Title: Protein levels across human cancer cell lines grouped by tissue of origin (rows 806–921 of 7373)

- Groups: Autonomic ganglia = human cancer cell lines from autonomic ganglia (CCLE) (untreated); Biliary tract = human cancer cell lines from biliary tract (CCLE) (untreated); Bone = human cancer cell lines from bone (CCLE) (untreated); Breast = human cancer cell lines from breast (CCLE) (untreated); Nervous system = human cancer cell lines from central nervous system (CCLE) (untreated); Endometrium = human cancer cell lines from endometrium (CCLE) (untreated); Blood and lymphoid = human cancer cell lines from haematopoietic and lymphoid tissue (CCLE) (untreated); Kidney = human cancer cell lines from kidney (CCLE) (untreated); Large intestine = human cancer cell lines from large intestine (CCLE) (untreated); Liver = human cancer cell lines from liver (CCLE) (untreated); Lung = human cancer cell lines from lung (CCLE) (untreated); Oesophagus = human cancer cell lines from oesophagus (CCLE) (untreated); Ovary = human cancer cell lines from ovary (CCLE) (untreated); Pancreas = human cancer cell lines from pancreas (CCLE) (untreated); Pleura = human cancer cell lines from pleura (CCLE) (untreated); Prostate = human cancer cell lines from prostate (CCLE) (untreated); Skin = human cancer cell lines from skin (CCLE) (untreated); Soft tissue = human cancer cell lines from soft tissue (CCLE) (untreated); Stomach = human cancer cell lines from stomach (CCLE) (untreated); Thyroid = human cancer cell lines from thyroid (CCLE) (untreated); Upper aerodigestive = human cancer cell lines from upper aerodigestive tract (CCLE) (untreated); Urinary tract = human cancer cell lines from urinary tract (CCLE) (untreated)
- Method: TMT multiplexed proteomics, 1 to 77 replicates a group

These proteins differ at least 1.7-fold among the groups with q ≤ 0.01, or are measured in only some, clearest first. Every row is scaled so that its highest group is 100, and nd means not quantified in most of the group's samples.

Gene,Protein,Autonomic ganglia,Biliary tract,Bone,Breast,Nervous system,Endometrium,Blood and lymphoid,Kidney,Large intestine,Liver,Lung,Oesophagus,Ovary,Pancreas,Pleura,Prostate,Skin,Soft tissue,Stomach,Thyroid,Upper aerodigestive,Urinary tract
POF1B,Protein POF1B,6,22,6,9,8,6,11,10,100,8,9,20,8,25,6,14,9,9,94,6,8,8
RTN4,Reticulon-4,40,53,36,34,82,43,21,65,27,41,46,33,38,42,100,21,45,63,29,60,58,54
GON7,EKC/KEOPS complex subunit GON7,25,nd,48,36,20,32,100,32,46,34,nd,28,37,29,34,50,38,38,nd,25,13,37
SUN1,SUN domain-containing protein 1,69,100,59,58,81,58,26,49,47,59,60,67,57,71,43,60,53,74,65,82,86,62
MFSD12,Major facilitator superfamily domain-containing protein 12,20,22,20,24,42,15,14,16,24,nd,nd,17,20,23,nd,22,100,22,21,24,19,nd
CRIP2,Cysteine-rich protein 2,74,26,38,31,21,14,5,24,6,9,12,11,18,12,18,21,15,25,12,100,11,18
PXDN,Peroxidasin homolog,12,10,36,25,45,9,9,24,8,11,14,16,31,7,74,20,9,29,7,100,21,7
PLPBP,Pyridoxal phosphate homeostasis protein,32,23,42,34,23,32,100,28,45,30,33,26,25,29,22,22,31,33,38,25,22,23
VRK1,Serine/threonine-protein kinase VRK1,40,50,58,52,41,43,100,26,52,45,49,54,55,52,47,33,43,58,52,79,69,61
PPP1R13L,RelA-associated inhibitor,24,45,37,81,31,45,29,95,52,37,38,100,44,51,52,44,22,37,60,77,76,77
SZRD1,SUZ RNA-binding domain-containing,41,21,33,36,30,33,100,47,40,29,35,28,29,35,32,32,43,34,44,24,27,41
S100A4,Protein S100-A4,100,5,5,7,5,5,27,5,9,6,6,5,12,10,6,4,7,7,24,10,5,5
MYEF2,Myelin expression factor 2,93,51,57,32,45,61,28,39,13,32,43,17,49,36,23,100,24,27,7,49,12,14
MYO1D,Unconventional myosin-Id,11,88,31,52,20,53,19,16,100,40,30,59,29,41,32,44,39,15,85,54,53,37
SPATA20,Spermatogenesis-associated protein 20,13,100,9,11,12,13,7,15,12,16,12,12,12,16,22,17,11,14,11,15,13,9
POFUT2,GDP-fucose protein O-fucosyltransferase 2,28,42,42,40,92,59,21,80,34,48,44,31,42,43,59,36,51,100,37,99,37,57
PRAF2,PRA1 family protein 2,41,20,40,26,69,29,12,23,15,27,31,17,33,24,35,16,49,36,12,100,23,25
TMEM237,Transmembrane protein 237,100,43,44,35,62,49,23,41,21,46,42,46,47,33,45,32,47,44,27,46,66,50
DOCK1,Dedicator of cytokinesis protein 1,98,30,43,44,72,61,19,77,63,51,50,45,52,67,74,48,62,100,69,47,52,43
LCN2,Neutrophil gelatinase-associated lipocalin,8,15,12,11,8,11,9,11,39,11,9,17,11,70,7,16,9,8,20,12,100,10
CRABP1,Cellular retinoic acid-binding protein 1,100,2,40,3,2,3,2,2,2,2,2,2,3,2,2,7,2,2,2,1,2,2
PPP1R9A,Neurabin-1,45,100,36,17,18,52,7,47,23,31,27,12,42,23,10,60,15,20,9,10,11,13
DKK3,Dickkopf-related protein 3,18,12,7,nd,66,12,6,nd,nd,nd,12,17,18,10,24,5,nd,30,5,100,23,14
SP100,Nuclear autoantigen Sp-100,40,34,8,25,35,16,26,33,23,19,23,21,24,45,100,9,27,17,28,33,61,44
PRDX2,Peroxiredoxin-2,33,11,35,50,22,54,82,9,53,33,31,26,23,27,33,100,24,26,50,24,12,33
UFC1,Ubiquitin-fold modifier-conjugating enzyme 1,69,44,57,54,48,48,100,66,56,47,50,37,46,48,29,63,54,34,47,31,25,51
FCHO1,F-BAR domain only protein 1,13,12,11,nd,14,15,100,21,16,nd,19,20,19,13,10,13,nd,15,17,17,10,11
ZMAT2,Zinc finger matrin-type protein 2,58,29,46,57,38,52,100,50,60,47,57,60,54,60,30,56,47,49,48,26,65,59
RGN,Regucalcin,14,17,33,25,16,19,100,21,25,85,24,14,26,16,20,46,21,15,23,24,26,20
SULT1A1,Sulfotransferase 1A1,2,100,3,5,4,10,2,16,6,12,3,1,13,2,1,2,2,2,2,nd,1,1
LRP11,Low-density lipoprotein receptor-related protein 11,20,28,100,49,56,45,13,31,48,46,43,55,31,61,24,60,38,69,35,46,79,47
LYPLA1,Acyl-protein thioesterase 1,55,39,38,51,24,43,100,54,57,49,46,44,40,45,39,47,49,31,43,34,44,44
ANXA8,Annexin A8,14,19,11,21,16,12,16,14,15,15,14,81,14,17,100,11,14,11,17,13,97,87
NUP210,Nuclear pore membrane glycoprotein 210,21,97,14,57,20,100,83,37,50,55,54,65,57,46,31,83,23,33,57,20,25,41
STAP1,Signal-transducing adaptor protein 1,nd,nd,11,nd,12,10,100,nd,nd,nd,nd,nd,nd,nd,14,nd,nd,9,nd,5,nd,nd
TRIM22,E3 ubiquitin-protein ligase TRIM22,nd,19,9,13,40,8,29,63,12,nd,11,14,16,22,100,7,nd,9,11,24,63,64
RGS18,Regulator of G-protein signaling 18,nd,nd,nd,nd,nd,7,100,nd,nd,nd,nd,nd,nd,nd,nd,nd,nd,5,nd,nd,nd,nd
ITGB8,Integrin beta-8,12,12,15,26,96,96,9,100,26,18,21,59,66,43,13,15,47,16,20,33,39,22
DDI2,Protein DDI1 homolog 2,39,22,38,53,28,49,100,36,61,52,45,48,41,38,30,44,48,41,50,30,37,42
GDA,Guanine deaminase,16,17,13,15,17,15,14,22,100,23,14,23,43,61,12,15,13,12,41,49,28,15
EVI2B,Protein EVI2B,7,33,16,nd,30,6,100,nd,nd,17,nd,nd,12,nd,75,7,17,11,nd,20,23,nd
TCEA1,Transcription elongation factor A protein 1,33,22,43,33,25,34,100,41,45,35,37,39,32,32,29,39,38,26,43,27,24,31
C22orf39,Synaptic plasticity regulator PANTS,4,37,78,nd,35,56,100,38,nd,41,nd,42,50,49,30,43,34,57,nd,21,17,49
THBS2,Thrombospondin-2,9,11,3,5,27,3,3,6,4,6,4,4,3,7,100,5,9,3,4,15,14,7
FNDC3B,Fibronectin type III domain-containing protein 3B,31,58,35,42,81,50,19,61,28,60,46,45,49,44,72,27,50,65,37,100,72,65
RTKN,Rhotekin,39,78,26,54,34,58,23,100,58,45,34,54,35,55,32,44,35,67,65,27,49,28
TRO,Trophinin,nd,nd,29,31,45,nd,18,47,16,18,25,10,25,12,49,28,42,34,19,100,10,15
KYNU,Kynureninase,3,8,4,8,6,2,6,12,3,8,5,9,3,5,100,4,12,2,4,14,15,4
GPM6B,Neuronal membrane glycoprotein M6-b,4,nd,11,nd,84,nd,nd,4,4,nd,nd,nd,nd,nd,4,nd,nd,100,3,5,nd,nd
PRG4,Proteoglycan 4,nd,19,26,nd,nd,15,100,nd,nd,nd,nd,nd,nd,nd,28,15,nd,nd,nd,23,nd,15
PPP1R8,Nuclear inhibitor of protein phosphatase 1,69,28,65,50,40,56,100,47,57,46,53,45,50,44,33,63,46,54,56,33,47,49
RPIA,Ribose-5-phosphate isomerase,47,37,47,41,33,53,100,46,73,46,49,43,54,47,72,42,45,61,49,34,36,50
PRKCB,Protein kinase C beta type,50,38,100,19,32,18,55,73,20,34,21,13,22,19,31,13,21,27,17,37,19,22
COL6A3,Collagen alpha-3(VI) chain,12,12,16,16,100,12,14,15,13,16,15,13,14,15,59,12,17,16,12,14,17,15
VRK3,Serine/threonine-protein kinase VRK3,35,28,43,44,26,45,100,34,47,54,45,37,38,47,32,55,36,37,37,24,40,39
ZFHX3,Zinc finger homeobox protein 3,100,43,83,36,35,50,18,33,37,45,37,39,40,41,51,41,36,51,41,35,37,47
TSPYL5,Testis-specific Y-encoded-like protein 5,100,9,61,19,5,5,6,7,5,4,20,6,11,5,6,5,5,5,4,10,3,7
THEM4,Acyl-coenzyme A thioesterase THEM4,30,63,9,19,25,32,43,26,37,41,35,30,26,31,31,61,100,22,32,22,30,17
IFI35,Interferon-induced 35 kDa protein,67,48,19,47,53,10,63,100,45,34,37,42,42,68,52,9,36,18,45,47,91,64
ULBP2,UL16-binding protein 2,16,28,56,40,100,64,19,33,44,29,40,83,37,44,55,34,28,18,52,61,84,72
LGALS3BP,Galectin-3-binding protein,87,62,22,39,55,28,11,33,59,42,30,54,41,74,60,19,54,22,65,27,100,53
RHBDF1,Inactive rhomboid protein 1,45,100,44,49,62,63,16,65,53,43,40,46,51,60,85,55,54,77,63,55,63,53
C9orf40,Uncharacterized protein C9orf40,32,12,33,32,23,31,100,28,40,36,nd,nd,30,25,19,42,36,22,21,28,22,31
ZC3H15,Zinc finger CCCH domain-containing protein 15,44,33,46,46,37,44,100,44,61,50,48,52,41,43,48,41,46,46,52,41,33,41
LEPROT,Leptin receptor gene-related protein,nd,53,16,35,53,26,13,54,27,40,37,40,37,48,nd,31,41,nd,26,100,61,52
SERPINB1,Leukocyte elastase inhibitor,27,100,10,22,17,23,34,54,80,42,28,21,20,44,35,18,26,8,78,33,34,19
CPNE8,Copine-8,100,22,16,22,22,21,31,52,12,63,51,48,29,49,nd,32,41,11,10,41,34,39
ELMO3,Engulfment and cell motility protein 3,25,nd,25,50,15,11,25,37,93,15,41,65,30,100,25,58,21,25,96,nd,78,52
MMP15,Matrix metalloproteinase-15,29,100,29,27,32,61,12,26,39,38,26,26,26,38,27,45,32,26,40,14,50,24
VASN,Vasorin,100,29,33,14,52,24,7,20,10,29,13,11,22,12,13,18,9,8,8,18,13,8
ALDH2,"Aldehyde dehydrogenase, mitochondrial",43,40,55,29,24,64,15,49,76,77,51,28,39,31,100,23,9,32,36,18,38,12
ZC3H8,Zinc finger CCCH domain-containing protein 8,31,26,51,39,22,40,100,29,57,38,40,54,40,29,24,52,39,41,37,14,47,33
PLP1,Myelin proteolipid protein,4,nd,10,8,nd,8,nd,7,7,12,nd,10,10,nd,8,10,100,6,nd,nd,nd,nd
RNASET2,Ribonuclease T2,15,34,11,28,18,41,80,100,55,24,23,25,38,28,17,38,19,16,51,13,24,13
DPF2,Zinc finger protein ubi-d4,77,36,98,47,42,39,100,29,45,41,48,63,41,49,26,45,43,18,41,27,50,48
FLNA,Filamin-A,44,59,49,50,77,35,28,88,31,34,40,42,40,32,57,15,33,36,33,100,33,51
CGREF1,Cell growth regulator with EF hand domain protein 1,13,2,39,23,4,10,7,6,15,8,15,6,18,11,12,100,24,7,14,<1,3,7
NFIB,Nuclear factor 1,35,73,49,44,34,75,13,48,40,29,39,50,54,38,51,63,25,37,28,100,40,42
C9orf78,Splicing factor C9orf78,54,23,43,47,35,44,100,39,50,40,48,46,38,40,29,44,42,38,48,27,36,40
SELENBP1,Methanethiol oxidase,28,15,10,40,9,9,11,11,70,26,12,9,12,10,18,100,10,8,13,8,9,8
PM20D2,Xaa-Arg dipeptidase,22,17,39,30,14,52,100,33,70,44,44,38,61,31,46,37,23,43,34,41,28,33
SMARCD3,SWI/SNF-related matrix-associated actin-dependent regulator of chromatin subfamily D member 3,87,28,100,22,56,45,12,29,22,32,32,37,27,22,38,51,35,78,16,44,25,27
CDC42EP1,Cdc42 effector protein 1,29,31,49,60,84,100,17,92,47,86,43,56,73,58,55,50,35,99,86,81,71,68
BCAT1,"Branched-chain-amino-acid aminotransferase, cytosolic",50,14,65,17,26,11,92,34,12,38,24,17,41,24,100,13,13,36,18,16,24,31
KDF1,Keratinocyte differentiation factor 1,13,nd,nd,55,8,73,11,nd,47,nd,28,94,32,40,nd,77,8,12,65,nd,100,69
FKBP3,Peptidyl-prolyl cis-trans isomerase FKBP3,44,35,46,44,26,28,100,29,47,35,48,35,40,40,32,48,37,44,42,32,28,28
CD44,CD44 antigen,16,14,10,30,100,29,13,44,17,16,26,33,12,42,48,11,47,19,34,87,66,63
SDC2,Syndecan-2,10,3,100,13,63,38,9,45,6,47,13,8,67,8,7,25,14,57,8,54,7,8
PYGB,"Glycogen phosphorylase, brain form",15,56,17,34,47,19,22,56,35,27,29,20,25,32,37,29,77,40,52,100,25,36
SIRPA,Tyrosine-protein phosphatase non-receptor type substrate 1,77,84,62,16,74,23,16,100,10,35,18,22,34,20,26,30,61,13,16,94,48,18
PLEK,Pleckstrin,28,24,11,16,10,8,100,17,16,13,13,14,12,10,13,13,14,9,11,11,15,14
NFKBIE,NF-kappa-B inhibitor epsilon,42,27,34,47,26,29,100,51,39,37,40,29,29,36,43,34,51,30,52,25,27,50
GBA1,Lysosomal acid glucosylceramidase,89,100,54,53,94,51,23,68,51,52,51,51,50,58,56,73,86,67,53,42,44,49
FITM2,Acyl-coenzyme A diphosphatase FITM2,37,64,47,51,100,44,19,50,45,55,50,45,43,44,41,50,67,47,45,83,54,43
RBM47,RNA-binding protein 47,21,77,14,64,27,68,19,81,80,64,49,79,35,66,22,100,17,13,59,23,40,34
HPCAL1,Hippocalcin-like protein 1,nd,40,12,20,57,15,19,65,19,17,31,15,16,38,100,17,28,10,17,35,11,27
IGFBP3,Insulin-like growth factor-binding protein 3,7,4,5,9,20,16,4,100,6,10,8,21,9,10,9,13,9,5,9,10,24,7
DNPH1,5-hydroxymethyl-dUMP N-hydrolase,67,44,23,49,22,33,100,49,55,38,40,32,39,35,33,66,43,39,61,30,28,31
MND1,Meiotic nuclear division protein 1 homolog,45,nd,38,33,30,38,100,34,36,35,39,38,32,34,18,39,43,37,32,18,38,42
NFIX,Nuclear factor 1 X-type,18,18,45,27,54,21,12,16,22,16,15,14,18,16,23,100,24,24,32,22,23,15
ADAP1,Arf-GAP with dual PH domain-containing protein 1,29,nd,23,27,13,63,21,16,100,30,22,59,25,67,48,19,19,26,59,11,51,29
CD46,Membrane cofactor protein,28,47,34,56,42,66,31,41,100,82,60,60,43,75,47,55,23,30,74,41,69,50
IGSF3,Immunoglobulin superfamily member 3,40,100,36,44,37,56,13,21,16,21,20,34,27,20,13,18,39,22,19,15,55,26
BLOC1S3,Biogenesis of lysosome-related organelles complex 1 subunit 3,41,37,43,43,38,36,100,47,52,38,42,37,41,35,32,42,43,28,51,31,33,35
GJA1,Gap junction alpha-1 protein,21,11,55,11,80,9,10,29,10,24,22,31,45,16,72,12,7,13,12,100,21,23
PRKCQ,Protein kinase C theta type,25,nd,20,55,29,34,100,44,49,38,30,45,34,36,44,25,59,32,44,14,36,45
SRM,Spermidine synthase,49,26,54,52,42,36,100,41,44,39,45,34,37,39,54,73,62,51,39,51,25,29
SERPINB2,Plasminogen activator inhibitor 2,16,2,1,2,2,1,2,2,2,2,2,2,2,2,100,1,3,2,4,11,3,17
PNP,Purine nucleoside phosphorylase,41,47,30,40,23,34,100,31,52,41,46,40,41,34,45,43,29,33,48,72,32,26
SNX9,Sorting nexin-9,34,45,47,39,62,67,20,74,65,60,43,40,53,53,52,43,66,52,57,100,37,48
H1-0,Histone H1.0,36,38,42,42,23,34,17,11,72,58,44,36,48,63,32,78,27,57,100,47,88,34
ARHGEF17,Rho guanine nucleotide exchange factor 17,65,70,75,57,84,59,23,71,39,52,49,57,79,64,81,25,49,53,52,100,59,56
RCN2,Reticulocalbin-2,72,29,96,49,94,100,29,34,43,54,58,58,44,53,51,72,79,73,45,47,69,58
CTNNA2,Catenin alpha-2,41,58,37,49,46,55,17,60,62,44,34,65,48,55,36,100,34,34,44,55,89,48
COL11A1,Collagen alpha-1(XI) chain,4,nd,10,nd,100,5,4,nd,6,5,4,5,5,5,4,nd,5,88,4,4,6,nd
ALDOC,Fructose-bisphosphate aldolase C,28,50,19,20,14,29,100,39,33,29,28,32,20,28,11,43,36,13,43,12,31,19